== Human plasma polar metabolites and lysolipids over time on vegan, omnivore and exclusive enteral nutrition diets with gut microbiota depletion ==

Healthy adults ate one of three diets: their habitual vegan diet, a controlled omnivore diet, or exclusive enteral nutrition with a fibre-free liquid formula (Modulen). Plasma was drawn at baseline, on day 5, and on days 9, 12 and 15. Those later draws followed oral vancomycin and neomycin on days 6–8 and a polyethylene glycol bowel purge on day 7, which depleted the gut microbiota. Polar metabolites, acylcarnitines and lysophospholipids were measured by HILIC LC-MS in positive ion mode.

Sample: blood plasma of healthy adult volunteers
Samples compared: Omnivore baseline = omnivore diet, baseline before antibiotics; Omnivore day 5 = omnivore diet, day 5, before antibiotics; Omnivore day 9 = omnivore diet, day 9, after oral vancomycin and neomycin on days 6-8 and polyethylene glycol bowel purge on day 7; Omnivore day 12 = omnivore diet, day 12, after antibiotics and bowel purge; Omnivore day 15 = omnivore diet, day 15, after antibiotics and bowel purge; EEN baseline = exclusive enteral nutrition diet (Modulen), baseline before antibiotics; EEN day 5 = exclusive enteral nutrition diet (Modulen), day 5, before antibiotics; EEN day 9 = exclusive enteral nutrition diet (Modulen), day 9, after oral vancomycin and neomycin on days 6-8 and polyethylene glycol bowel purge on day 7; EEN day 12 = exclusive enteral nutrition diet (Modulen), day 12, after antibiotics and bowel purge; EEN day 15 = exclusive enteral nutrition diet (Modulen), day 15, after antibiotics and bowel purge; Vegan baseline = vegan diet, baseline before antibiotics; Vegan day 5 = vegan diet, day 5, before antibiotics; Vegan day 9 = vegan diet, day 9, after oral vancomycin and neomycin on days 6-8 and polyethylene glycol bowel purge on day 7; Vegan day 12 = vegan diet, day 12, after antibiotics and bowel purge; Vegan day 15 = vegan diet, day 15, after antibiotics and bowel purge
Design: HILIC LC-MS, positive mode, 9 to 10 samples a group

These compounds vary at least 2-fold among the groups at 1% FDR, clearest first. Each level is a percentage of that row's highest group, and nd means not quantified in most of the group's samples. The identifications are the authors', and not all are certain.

molecule,Omnivore baseline,Omnivore day 5,Omnivore day 9,Omnivore day 12,Omnivore day 15,EEN baseline,EEN day 5,EEN day 9,EEN day 12,EEN day 15,Vegan baseline,Vegan day 5,Vegan day 9,Vegan day 12,Vegan day 15
Piperine,21,42,61,34,56,32,<1,<1,<1,<1,37,35,52,48,100
3-Methylhistidine,27,45,44,100,62,30,4,4,3,4,2,2,2,2,2
Trimethylamine N-oxide,100,54,7,36,27,83,55,7,6,10,79,73,7,53,72
LPE 20:1,43,36,39,44,47,51,91,80,100,93,18,18,19,23,18
Phenylacetylglutamine,58,41,6,53,40,67,62,6,8,16,84,81,7,100,69
N-Methylproline,100,31,26,17,17,30,11,7,6,6,96,83,62,60,83
LPC 20:1,30,32,40,43,46,36,27,29,27,32,76,72,81,100,86
SM 18:1;O2/14:0,73,64,57,59,66,79,100,81,80,93,36,33,32,33,32
LPC 24:0,39,48,43,41,52,37,30,25,30,26,100,83,77,79,82
CAR 14:2,60,59,55,24,44,44,38,30,20,34,100,92,83,80,67
CAR 18:2,55,59,66,49,61,41,37,39,26,32,85,84,100,82,72
SM 18:1;O2/18:0,71,67,64,56,56,76,100,95,83,98,34,37,39,38,37
CAR 14:1,44,48,43,27,41,37,39,29,22,37,100,91,100,75,50
Hydroxyproline,60,67,100,63,80,72,40,42,39,40,46,45,50,49,44
LPE 18:0,59,59,61,70,71,73,95,82,86,100,45,42,48,59,47
LPC O-18:1,39,38,50,45,57,44,44,42,41,43,89,83,96,100,85
N-Acetyltryptophan,100,87,55,69,70,76,73,15,70,72,98,69,51,69,73
CAR 18:1,50,58,65,52,63,51,36,40,35,36,81,90,100,85,64
LPC 14:0,61,41,39,53,43,66,95,89,98,100,43,38,42,42,42
LPE 18:1,43,37,60,40,44,58,47,45,43,52,72,80,100,86,89
Hypotaurine,60,81,90,78,77,60,45,29,34,34,100,90,96,95,74
Betaine,74,77,79,68,69,69,52,52,46,45,92,99,100,87,84
Dimethylglycine,86,88,100,82,84,68,57,56,51,45,92,91,100,83,84
CAR 12:1,60,70,63,32,60,57,49,42,30,44,100,85,85,80,61
GABA,58,96,100,97,90,69,87,99,86,83,52,55,63,50,48
CAR 5:0,82,78,100,91,73,71,66,83,72,77,47,49,48,49,42
LPC 18:1,51,45,61,55,62,71,70,66,62,69,86,90,95,100,90
CAR 12:0,74,66,69,33,53,71,59,53,34,55,100,83,86,69,66
Indoleacetic acid,30,27,33,37,53,38,27,22,22,26,61,56,37,79,100
Ureidopropionic acid,71,77,63,74,77,63,55,41,42,47,100,92,61,70,87
LPE 18:3,54,30,52,40,44,47,61,60,58,68,72,64,100,85,76
Pipecolic acid,39,39,35,32,35,44,36,33,35,33,56,73,41,84,100
SM 18:1;O2/18:1,70,65,64,54,61,88,100,96,80,88,52,53,55,51,48
CAR 10:0,81,92,79,39,58,62,69,59,39,66,96,100,100,98,75
Biliverdin,79,69,56,61,68,42,50,48,42,49,100,81,61,70,74
Glycine,45,49,64,55,53,50,50,52,51,50,70,76,100,84,84
CAR 5:1,59,80,100,86,87,69,66,66,72,70,43,45,46,47,41
CAR 8:0,83,89,91,47,70,64,71,59,44,67,90,99,99,100,81
CAR 18:0,66,88,96,100,86,83,64,78,65,74,46,33,45,63,38
4-Aminohippuric acid,94,45,46,35,44,64,49,35,30,39,85,100,59,76,75
LPC 22:4,35,28,42,47,46,64,77,89,98,100,56,53,63,67,52
Creatine,72,79,100,98,74,67,70,73,73,65,41,42,42,48,42
Glutamic acid,90,68,68,77,63,55,56,83,100,80,46,43,45,46,41
"N1,N12-Diacetylspermine",49,57,58,43,40,39,36,59,40,39,93,73,100,81,83
N1-Methyl-2-pyridone-5-carboxamide,53,57,65,82,70,71,90,74,94,100,58,52,52,48,46
LPC 22:6,49,48,68,56,59,75,85,100,78,84,51,50,60,63,51

Several diet markers track what participants ate. Piperine, from black pepper, falls to near zero once the formula diet starts, and 3-methylhistidine, a marker of meat intake, is highest in the omnivore arm and low in vegans. Trimethylamine N-oxide and phenylacetylglutamine, which depend on gut bacteria, drop sharply on day 9 after the antibiotics and purge in every diet arm. They then recover in the omnivore and vegan arms but stay low through day 15 on the formula diet.